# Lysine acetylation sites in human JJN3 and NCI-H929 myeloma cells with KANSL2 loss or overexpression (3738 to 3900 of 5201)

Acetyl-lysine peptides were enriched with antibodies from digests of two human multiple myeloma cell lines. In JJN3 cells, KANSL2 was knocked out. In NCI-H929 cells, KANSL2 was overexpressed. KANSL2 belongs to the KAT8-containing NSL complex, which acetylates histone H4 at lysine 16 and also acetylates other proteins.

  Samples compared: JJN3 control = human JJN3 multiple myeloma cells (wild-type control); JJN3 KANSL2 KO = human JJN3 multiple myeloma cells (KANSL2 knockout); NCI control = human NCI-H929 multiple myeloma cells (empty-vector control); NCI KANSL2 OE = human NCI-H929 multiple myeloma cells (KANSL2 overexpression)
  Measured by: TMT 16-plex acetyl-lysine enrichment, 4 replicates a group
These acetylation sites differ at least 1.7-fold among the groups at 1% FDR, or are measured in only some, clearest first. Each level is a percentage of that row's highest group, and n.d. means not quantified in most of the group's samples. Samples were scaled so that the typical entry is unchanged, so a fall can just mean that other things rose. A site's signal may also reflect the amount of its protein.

CHCHD3 K136 [Q9NX63]: JJN3 control = 100, JJN3 KANSL2 KO = 52, NCI control = 44, NCI KANSL2 OE = 48; POLA1 K144 [P09884]: JJN3 control = 100, JJN3 KANSL2 KO = 84, NCI control = 53, NCI KANSL2 OE = 56; KMT2C K2823 [Q8NEZ4]: JJN3 control = 92, JJN3 KANSL2 KO = 100, NCI control = 63, NCI KANSL2 OE = 51; ROCK1 K647 [Q13464]: JJN3 control = 100, JJN3 KANSL2 KO = 74, NCI control = 51, NCI KANSL2 OE = 44; MTPAP K90 [Q9NVV4]: JJN3 control = 56, JJN3 KANSL2 KO = 60, NCI control = 100, NCI KANSL2 OE = 95; HNRNPD K114 [Q14103]: JJN3 control = 54, JJN3 KANSL2 KO = 59, NCI control = 100, NCI KANSL2 OE = 99; TES K24 [Q9UGI8]: JJN3 control = 51, JJN3 KANSL2 KO = 44, NCI control = 100, NCI KANSL2 OE = 86; RABGGTB K11 [P53611]: JJN3 control = 53, JJN3 KANSL2 KO = 67, NCI control = 98, NCI KANSL2 OE = 100; JPT1 K148 [Q9UK76]: JJN3 control = 81, JJN3 KANSL2 KO = 100, NCI control = 52, NCI KANSL2 OE = 49; H4C1 K9 [P62805]: JJN3 control = 100, JJN3 KANSL2 KO = 88, NCI control = 56, NCI KANSL2 OE = 55; HSP90B1 K633 [P14625]: JJN3 control = 48, JJN3 KANSL2 KO = 41, NCI control = 100, NCI KANSL2 OE = 81; ZC3H4 K1084 [Q9UPT8]: JJN3 control = 75, JJN3 KANSL2 KO = 100, NCI control = 52, NCI KANSL2 OE = 45; FDXR K460 [P22570]: JJN3 control = 57, JJN3 KANSL2 KO = 54, NCI control = 100, NCI KANSL2 OE = 72; RPN1 K116 [P04843]: JJN3 control = 32, JJN3 KANSL2 KO = 46, NCI control = 98, NCI KANSL2 OE = 100; HPDL K318 [Q96IR7]: JJN3 control = 45, JJN3 KANSL2 KO = 55, NCI control = 70, NCI KANSL2 OE = 100; LETM1 K122 [O95202]: JJN3 control = 50, JJN3 KANSL2 KO = 42, NCI control = 95, NCI KANSL2 OE = 100; SFPQ K319 [P23246]: JJN3 control = 45, JJN3 KANSL2 KO = 40, NCI control = 77, NCI KANSL2 OE = 100; DDX39A K187 [O00148]: JJN3 control = 73, JJN3 KANSL2 KO = 55, NCI control = 100, NCI KANSL2 OE = 90; MCM4 K752 [P33991]: JJN3 control = 100, JJN3 KANSL2 KO = 97, NCI control = 55, NCI KANSL2 OE = 52; SMG7 K447 [Q92540]: JJN3 control = 96, JJN3 KANSL2 KO = 100, NCI control = 44, NCI KANSL2 OE = 72; NONO K11 [Q15233]: JJN3 control = 70, JJN3 KANSL2 KO = 57, NCI control = 100, NCI KANSL2 OE = 100.
DCPS K138 [Q96C86]: JJN3 control = 56, JJN3 KANSL2 KO = 59, NCI control = 100, NCI KANSL2 OE = 95; GTF2I K450 [P78347]: JJN3 control = 100, JJN3 KANSL2 KO = 98, NCI control = 63, NCI KANSL2 OE = 56; ESCO1 K297 [Q5FWF5]: JJN3 control = 99, JJN3 KANSL2 KO = 100, NCI control = 45, NCI KANSL2 OE = 44; ACSL5 K361 [Q9ULC5]: JJN3 control = 89, JJN3 KANSL2 KO = 100, NCI control = 55, NCI KANSL2 OE = 68; KIF2A K165 [O00139]: JJN3 control = 63, JJN3 KANSL2 KO = 45, NCI control = 91, NCI KANSL2 OE = 100; CHD9 K522 [Q3L8U1]: JJN3 control = 66, JJN3 KANSL2 KO = 100, NCI control = 45, NCI KANSL2 OE = 60; PSMC1 K420 [P62191]: JJN3 control = 48, JJN3 KANSL2 KO = 62, NCI control = 93, NCI KANSL2 OE = 100; HDHD5 K69 [Q9BXW7]: JJN3 control = 100, JJN3 KANSL2 KO = 100, NCI control = 56, NCI KANSL2 OE = 56; RAD23B K24 [P54727]: JJN3 control = 49, JJN3 KANSL2 KO = 49, NCI control = 100, NCI KANSL2 OE = 92; EIF4G1 K863 [Q04637]: JJN3 control = 51, JJN3 KANSL2 KO = 47, NCI control = 100, NCI KANSL2 OE = 98; BRCA1 K679 [P38398]: JJN3 control = 100, JJN3 KANSL2 KO = 76, NCI control = 42, NCI KANSL2 OE = 65; GADD45GIP1 K113 [Q8TAE8]: JJN3 control = 61, JJN3 KANSL2 KO = 55, NCI control = 100, NCI KANSL2 OE = 82; HDLBP K959 [Q00341]: JJN3 control = 56, JJN3 KANSL2 KO = 52, NCI control = 100, NCI KANSL2 OE = 85; NCBP1 K698 [Q09161]: JJN3 control = 59, JJN3 KANSL2 KO = 53, NCI control = 100, NCI KANSL2 OE = 100; RPS11 K30 [P62280]: JJN3 control = 88, JJN3 KANSL2 KO = 100, NCI control = 56, NCI KANSL2 OE = 62; LUC7L2 K161 [Q9Y383]: JJN3 control = 59, JJN3 KANSL2 KO = 51, NCI control = 98, NCI KANSL2 OE = 100; CUL3 K680 [Q13618]: JJN3 control = 98, JJN3 KANSL2 KO = 100, NCI control = 45, NCI KANSL2 OE = 56; HSP90AA1/HSP90AB1 K112 [P07900]: JJN3 control = 53, JJN3 KANSL2 KO = 48, NCI control = 100, NCI KANSL2 OE = 95; RPL23A K110 [P62750]: JJN3 control = 62, JJN3 KANSL2 KO = 48, NCI control = 100, NCI KANSL2 OE = 97; ARPC5 K93 [O15511]: JJN3 control = 87, JJN3 KANSL2 KO = 100, NCI control = 58, NCI KANSL2 OE = 57; TPR K477 [P12270]: JJN3 control = 58, JJN3 KANSL2 KO = 52, NCI control = 100, NCI KANSL2 OE = 100.
VBP1 K59 [P61758]: JJN3 control = 56, JJN3 KANSL2 KO = 53, NCI control = 92, NCI KANSL2 OE = 100; GOT2 K122 [P00505]: JJN3 control = 100, JJN3 KANSL2 KO = 97, NCI control = 48, NCI KANSL2 OE = 46; TXNDC17 K40 [Q9BRA2]: JJN3 control = 100, JJN3 KANSL2 KO = 93, NCI control = 42, NCI KANSL2 OE = 59; RPS7 K169 [P62081]: JJN3 control = 41, JJN3 KANSL2 KO = 47, NCI control = 86, NCI KANSL2 OE = 100; DHX30 K310 [Q7L2E3]: JJN3 control = 61, JJN3 KANSL2 KO = 54, NCI control = 95, NCI KANSL2 OE = 100; TCF20 K1267 [Q9UGU0]: JJN3 control = 100, JJN3 KANSL2 KO = 52, NCI control = 38, NCI KANSL2 OE = 39; RPS10 K138 [P46783]: JJN3 control = 84, JJN3 KANSL2 KO = 100, NCI control = 58, NCI KANSL2 OE = 62; BMS1 K64 [Q14692]: JJN3 control = 47, JJN3 KANSL2 KO = 49, NCI control = 93, NCI KANSL2 OE = 100; NONO K109 [Q15233]: JJN3 control = 53, JJN3 KANSL2 KO = 57, NCI control = 96, NCI KANSL2 OE = 100; JADE3 K38 [Q92613]: JJN3 control = 68, JJN3 KANSL2 KO = 100, NCI control = 50, NCI KANSL2 OE = 52; SS18L1 K13 [O75177]: JJN3 control = 63, JJN3 KANSL2 KO = 100, NCI control = 45, NCI KANSL2 OE = 55; HNRNPA1 K3 [P09651]: JJN3 control = 80, JJN3 KANSL2 KO = 100, NCI control = 51, NCI KANSL2 OE = 53; HTATSF1 K581 [O43719]: JJN3 control = 100, JJN3 KANSL2 KO = 53, NCI control = 91, NCI KANSL2 OE = 98; PRPF8 K43 [Q6P2Q9]: JJN3 control = 56, JJN3 KANSL2 KO = 59, NCI control = 94, NCI KANSL2 OE = 100; RRP1 K263 [P56182]: JJN3 control = 56, JJN3 KANSL2 KO = 52, NCI control = 67, NCI KANSL2 OE = 100; CS K103 [O75390]: JJN3 control = 59, JJN3 KANSL2 KO = 56, NCI control = 100, NCI KANSL2 OE = 93; HCFC1 K813 [P51610]: JJN3 control = 98, JJN3 KANSL2 KO = 100, NCI control = 60, NCI KANSL2 OE = 57; GARS1 K93 [P41250]: JJN3 control = 52, JJN3 KANSL2 KO = 58, NCI control = 100, NCI KANSL2 OE = 94; RPL13 K123 [P26373]: JJN3 control = 56, JJN3 KANSL2 KO = 59, NCI control = 92, NCI KANSL2 OE = 100; HNRNPM K69 [P52272]: JJN3 control = 69, JJN3 KANSL2 KO = 54, NCI control = 100, NCI KANSL2 OE = 97; TOMM70 K470 [O94826]: JJN3 control = 67, JJN3 KANSL2 KO = 56, NCI control = 100, NCI KANSL2 OE = 100.
HDGF K170 [P51858]: JJN3 control = 41, JJN3 KANSL2 KO = 47, NCI control = 83, NCI KANSL2 OE = 100; HNRNPU K543 [Q00839]: JJN3 control = 67, JJN3 KANSL2 KO = 54, NCI control = 100, NCI KANSL2 OE = 89; CHD7 K2941 [Q9P2D1]: JJN3 control = 100, JJN3 KANSL2 KO = 87, NCI control = 50, NCI KANSL2 OE = 56; OPA1 K797 [O60313]: JJN3 control = 100, JJN3 KANSL2 KO = 72, NCI control = 58, NCI KANSL2 OE = 55; PGK1 K279 [P00558]: JJN3 control = 58, JJN3 KANSL2 KO = 55, NCI control = 100, NCI KANSL2 OE = 89; ADCY8 K180 [P40145]: JJN3 control = 87, JJN3 KANSL2 KO = 100, NCI control = 49, NCI KANSL2 OE = 58; RAD50 K926 [Q92878]: JJN3 control = 56, JJN3 KANSL2 KO = 51, NCI control = 100, NCI KANSL2 OE = 90; URB1 K23 [O60287]: JJN3 control = 82, JJN3 KANSL2 KO = 100, NCI control = 44, NCI KANSL2 OE = 46; GLUD1 K200 [P00367]: JJN3 control = 53, JJN3 KANSL2 KO = 51, NCI control = 100, NCI KANSL2 OE = 99; ERH K90 [P84090]: JJN3 control = 84, JJN3 KANSL2 KO = 100, NCI control = 54, NCI KANSL2 OE = 53; ARID4B K904 [Q4LE39]: JJN3 control = 100, JJN3 KANSL2 KO = 94, NCI control = 44, NCI KANSL2 OE = 43; CAT K243 [P04040]: JJN3 control = 47, JJN3 KANSL2 KO = 44, NCI control = 100, NCI KANSL2 OE = 79; C8orf59 K21 [E5RGR5]: JJN3 control = 87, JJN3 KANSL2 KO = 100, NCI control = 52, NCI KANSL2 OE = 58; DIDO1 K548 [Q9BTC0]: JJN3 control = 89, JJN3 KANSL2 KO = 100, NCI control = 58, NCI KANSL2 OE = 51; LMNB1/LMNB2 K389 [P20700]: JJN3 control = 63, JJN3 KANSL2 KO = 55, NCI control = 100, NCI KANSL2 OE = 97; TSHZ1 K484 [Q6ZSZ6]: JJN3 control = 100, JJN3 KANSL2 KO = 53, NCI control = 79, NCI KANSL2 OE = 84; SF3B2 K563 [Q13435]: JJN3 control = 53, JJN3 KANSL2 KO = 61, NCI control = 90, NCI KANSL2 OE = 100; NOLC1 K351 [Q14978]: JJN3 control = 73, JJN3 KANSL2 KO = 100, NCI control = 32, NCI KANSL2 OE = 37; PSMD14 K257 [O00487]: JJN3 control = 45, JJN3 KANSL2 KO = 49, NCI control = 82, NCI KANSL2 OE = 100; HSPA9 K467 [P38646]: JJN3 control = 39, JJN3 KANSL2 KO = 41, NCI control = 100, NCI KANSL2 OE = 82; RPLP2 K25 [P05387]: JJN3 control = 86, JJN3 KANSL2 KO = 100, NCI control = 61, NCI KANSL2 OE = 49.
CCT6A K388 [P40227]: JJN3 control = 85, JJN3 KANSL2 KO = 100, NCI control = 51, NCI KANSL2 OE = 57; STAT1 K201 [P42224]: JJN3 control = 100, JJN3 KANSL2 KO = 86, NCI control = 59, NCI KANSL2 OE = 56; THRAP3 K369 [Q9Y2W1]: JJN3 control = 80, JJN3 KANSL2 KO = 100, NCI control = 61, NCI KANSL2 OE = 45; RPL3 K132 [P39023]: JJN3 control = 100, JJN3 KANSL2 KO = 100, NCI control = 66, NCI KANSL2 OE = 35; SRSF11 K416 [Q05519]: JJN3 control = 99, JJN3 KANSL2 KO = 100, NCI control = 63, NCI KANSL2 OE = 53; ATP5F1 K101 [Q5QNZ2]: JJN3 control = 53, JJN3 KANSL2 KO = 59, NCI control = 100, NCI KANSL2 OE = 84; RBM15 K740 [Q96T37]: JJN3 control = 82, JJN3 KANSL2 KO = 100, NCI control = 59, NCI KANSL2 OE = 57; CPSF1 K1055 [Q10570]: JJN3 control = 100, JJN3 KANSL2 KO = 94, NCI control = 54, NCI KANSL2 OE = 62; HMBS K74 [P08397]: JJN3 control = 54, JJN3 KANSL2 KO = 61, NCI control = 100, NCI KANSL2 OE = 94; ERI1 K52 [Q8IV48]: JJN3 control = 100, JJN3 KANSL2 KO = 73, NCI control = 55, NCI KANSL2 OE = 59; ACTR2 K388 [P61160]: JJN3 control = 51, JJN3 KANSL2 KO = 39, NCI control = 100, NCI KANSL2 OE = 95; FLNA K771 [P21333]: JJN3 control = 81, JJN3 KANSL2 KO = 100, NCI control = 46, NCI KANSL2 OE = 51; RPL38 K9 [P63173]: JJN3 control = 48, JJN3 KANSL2 KO = 47, NCI control = 85, NCI KANSL2 OE = 100; NDUFS1 K709 [P28331]: JJN3 control = 100, JJN3 KANSL2 KO = 98, NCI control = 51, NCI KANSL2 OE = 58; LAP3 K170 [P28838]: JJN3 control = 50, JJN3 KANSL2 KO = 42, NCI control = 100, NCI KANSL2 OE = 100; GART K977 [P22102]: JJN3 control = 100, JJN3 KANSL2 KO = 99, NCI control = 56, NCI KANSL2 OE = 59; ELP1 K968 [O95163]: JJN3 control = 47, JJN3 KANSL2 KO = 55, NCI control = 77, NCI KANSL2 OE = 100; RPL37 K46 [P61927]: JJN3 control = 51, JJN3 KANSL2 KO = 43, NCI control = 89, NCI KANSL2 OE = 100; HIBCH K353 [Q6NVY1]: JJN3 control = 55, JJN3 KANSL2 KO = 54, NCI control = 100, NCI KANSL2 OE = 83; DLST K267 [P36957]: JJN3 control = 89, JJN3 KANSL2 KO = 100, NCI control = 50, NCI KANSL2 OE = 52; NCL K132 [P19338]: JJN3 control = 73, JJN3 KANSL2 KO = 100, NCI control = 55, NCI KANSL2 OE = 54.
SERPINH1 K287 [P50454]: JJN3 control = 58, JJN3 KANSL2 KO = 52, NCI control = 81, NCI KANSL2 OE = 100; GPKOW K113 [Q92917]: JJN3 control = 56, JJN3 KANSL2 KO = 58, NCI control = 94, NCI KANSL2 OE = 100; NCOA3 K765 [Q9Y6Q9]: JJN3 control = 100, JJN3 KANSL2 KO = 79, NCI control = 81, NCI KANSL2 OE = 37; ALDH6A1 K47 [Q02252]: JJN3 control = 61, JJN3 KANSL2 KO = 49, NCI control = 100, NCI KANSL2 OE = 87; RPL11 K144 [P62913]: JJN3 control = 43, JJN3 KANSL2 KO = 39, NCI control = 63, NCI KANSL2 OE = 100; HSPD1 K202 [P10809]: JJN3 control = 57, JJN3 KANSL2 KO = 61, NCI control = 100, NCI KANSL2 OE = 95; ILKAP K75 [Q9H0C8]: JJN3 control = 59, JJN3 KANSL2 KO = 100, NCI control = 60, NCI KANSL2 OE = 44; CALR K207 [P27797]: JJN3 control = 41, JJN3 KANSL2 KO = 46, NCI control = 100, NCI KANSL2 OE = 77; ZC3H4 K776 [Q9UPT8]: JJN3 control = 52, JJN3 KANSL2 KO = 100, NCI control = 46, NCI KANSL2 OE = 46; HSP90B1 K142 [P14625]: JJN3 control = 48, JJN3 KANSL2 KO = 40, NCI control = 100, NCI KANSL2 OE = 98; WDR3 K536 [Q9UNX4]: JJN3 control = 51, JJN3 KANSL2 KO = 46, NCI control = 100, NCI KANSL2 OE = 100; RBM34 K104 [P42696]: JJN3 control = 82, JJN3 KANSL2 KO = 100, NCI control = 68, NCI KANSL2 OE = 54; HSPA5 K516 [P11021]: JJN3 control = 47, JJN3 KANSL2 KO = 51, NCI control = 98, NCI KANSL2 OE = 100; TPX2 K492 [Q9ULW0]: JJN3 control = 100, JJN3 KANSL2 KO = 79, NCI control = 48, NCI KANSL2 OE = 55; RCC2 K179 [Q9P258]: JJN3 control = 50, JJN3 KANSL2 KO = 56, NCI control = 92, NCI KANSL2 OE = 100; LANCL1 K101 [O43813]: JJN3 control = 66, JJN3 KANSL2 KO = 47, NCI control = 100, NCI KANSL2 OE = 85; RNF20 K510 [Q5VTR2]: JJN3 control = 59, JJN3 KANSL2 KO = 51, NCI control = 92, NCI KANSL2 OE = 100; ANXA2 K152 [P07355]: JJN3 control = 87, JJN3 KANSL2 KO = 100, NCI control = 56, NCI KANSL2 OE = 55; LMNA/LMNB1/LMNB2 K378 [P02545]: JJN3 control = 56, JJN3 KANSL2 KO = 62, NCI control = 100, NCI KANSL2 OE = 90; WTAP K268 [Q15007]: JJN3 control = 75, JJN3 KANSL2 KO = 100, NCI control = 37, NCI KANSL2 OE = 38; ZMIZ1 K843 [Q9ULJ6]: JJN3 control = 53, JJN3 KANSL2 KO = 84, NCI control = 81, NCI KANSL2 OE = 100.
PHF3 K1649 [Q92576]: JJN3 control = 100, JJN3 KANSL2 KO = 87, NCI control = 52, NCI KANSL2 OE = 53; C16orf96 K164 [A6NNT2]: JJN3 control = 74, JJN3 KANSL2 KO = 100, NCI control = 48, NCI KANSL2 OE = 60; CHD4 K1617 [Q14839]: JJN3 control = 100, JJN3 KANSL2 KO = 91, NCI control = 57, NCI KANSL2 OE = 49; TOP1 K354 [P11387]: JJN3 control = 53, JJN3 KANSL2 KO = 54, NCI control = 100, NCI KANSL2 OE = 90; BCAP31 K72 [P51572]: JJN3 control = 33, JJN3 KANSL2 KO = 29, NCI control = 78, NCI KANSL2 OE = 100; PPARGC1B K245 [Q86YN6]: JJN3 control = 45, JJN3 KANSL2 KO = 66, NCI control = 73, NCI KANSL2 OE = 100; FLNA K704 [P21333]: JJN3 control = 81, JJN3 KANSL2 KO = 100, NCI control = 46, NCI KANSL2 OE = 45; RPL34 K85 [P49207]: JJN3 control = 49, JJN3 KANSL2 KO = 54, NCI control = 78, NCI KANSL2 OE = 100; IDH2 K48 [P48735]: JJN3 control = 60, JJN3 KANSL2 KO = 54, NCI control = 100, NCI KANSL2 OE = 81; TCOF1 K591 [Q13428]: JJN3 control = 94, JJN3 KANSL2 KO = 100, NCI control = 57, NCI KANSL2 OE = 58; BTF3L4 K38 [Q96K17]: JJN3 control = 35, JJN3 KANSL2 KO = 49, NCI control = 100, NCI KANSL2 OE = 94; TIMM44 K264 [O43615]: JJN3 control = 47, JJN3 KANSL2 KO = 38, NCI control = 97, NCI KANSL2 OE = 100; CEBPZ K695 [Q03701]: JJN3 control = 99, JJN3 KANSL2 KO = 100, NCI control = 55, NCI KANSL2 OE = 56; RBBP6 K1207 [Q7Z6E9]: JJN3 control = 100, JJN3 KANSL2 KO = 96, NCI control = 55, NCI KANSL2 OE = 62; AIFM1 K606 [O95831]: JJN3 control = 41, JJN3 KANSL2 KO = 44, NCI control = 100, NCI KANSL2 OE = 62; ERC1 K706 [Q8IUD2]: JJN3 control = 53, JJN3 KANSL2 KO = 59, NCI control = 100, NCI KANSL2 OE = 100; NSD3 K574 [Q9BZ95]: JJN3 control = 100, JJN3 KANSL2 KO = 67, NCI control = 51, NCI KANSL2 OE = 43; HCFC1 K2011 [P51610]: JJN3 control = 100, JJN3 KANSL2 KO = 95, NCI control = 57, NCI KANSL2 OE = 50; PSMC5 K156 [P62195]: JJN3 control = 54, JJN3 KANSL2 KO = 56, NCI control = 76, NCI KANSL2 OE = 100; UMPS K314 [P11172]: JJN3 control = 55, JJN3 KANSL2 KO = 54, NCI control = 100, NCI KANSL2 OE = 86; RSF1 K565 [Q96T23]: JJN3 control = 100, JJN3 KANSL2 KO = 91, NCI control = 57, NCI KANSL2 OE = 56.
SAFB K54 [Q15424]: JJN3 control = 99, JJN3 KANSL2 KO = 100, NCI control = 57, NCI KANSL2 OE = 58; NONO K243 [Q15233]: JJN3 control = 68, JJN3 KANSL2 KO = 50, NCI control = 100, NCI KANSL2 OE = 95; MORF4L1 K148 [Q9UBU8]: JJN3 control = 67, JJN3 KANSL2 KO = 100, NCI control = 56, NCI KANSL2 OE = 57; CCNT1 K404 [O60563]: JJN3 control = 48, JJN3 KANSL2 KO = 100, NCI control = 74, NCI KANSL2 OE = 97; SFPQ K559 [P23246]: JJN3 control = 53, JJN3 KANSL2 KO = 60, NCI control = 100, NCI KANSL2 OE = 98; ZBTB38 K259 [Q8NAP3]: JJN3 control = 54, JJN3 KANSL2 KO = 56, NCI control = 100, NCI KANSL2 OE = 97; DDX1 K693 [Q92499]: JJN3 control = 59, JJN3 KANSL2 KO = 53, NCI control = 83, NCI KANSL2 OE = 100; NUP50 K311 [Q9UKX7]: JJN3 control = 83, JJN3 KANSL2 KO = 100, NCI control = 58, NCI KANSL2 OE = 55; CKAP5 K1411 [Q14008]: JJN3 control = 100, JJN3 KANSL2 KO = 72, NCI control = 43, NCI KANSL2 OE = 53; BZW2 K134 [Q9Y6E2]: JJN3 control = 80, JJN3 KANSL2 KO = 100, NCI control = 50, NCI KANSL2 OE = 47; NES K1160 [P48681]: JJN3 control = 52, JJN3 KANSL2 KO = 52, NCI control = 100, NCI KANSL2 OE = 89; YEATS2 K450 [Q9ULM3]: JJN3 control = 97, JJN3 KANSL2 KO = 100, NCI control = 49, NCI KANSL2 OE = 52; URB1 K2012 [O60287]: JJN3 control = 91, JJN3 KANSL2 KO = 100, NCI control = 45, NCI KANSL2 OE = 48; RAD50 K992 [Q92878]: JJN3 control = 67, JJN3 KANSL2 KO = 54, NCI control = 99, NCI KANSL2 OE = 100; LMNB1 K109 [P20700]: JJN3 control = 57, JJN3 KANSL2 KO = 61, NCI control = 100, NCI KANSL2 OE = 87; MRE11 K609 [P49959]: JJN3 control = 100, JJN3 KANSL2 KO = 48, NCI control = 77, NCI KANSL2 OE = 87.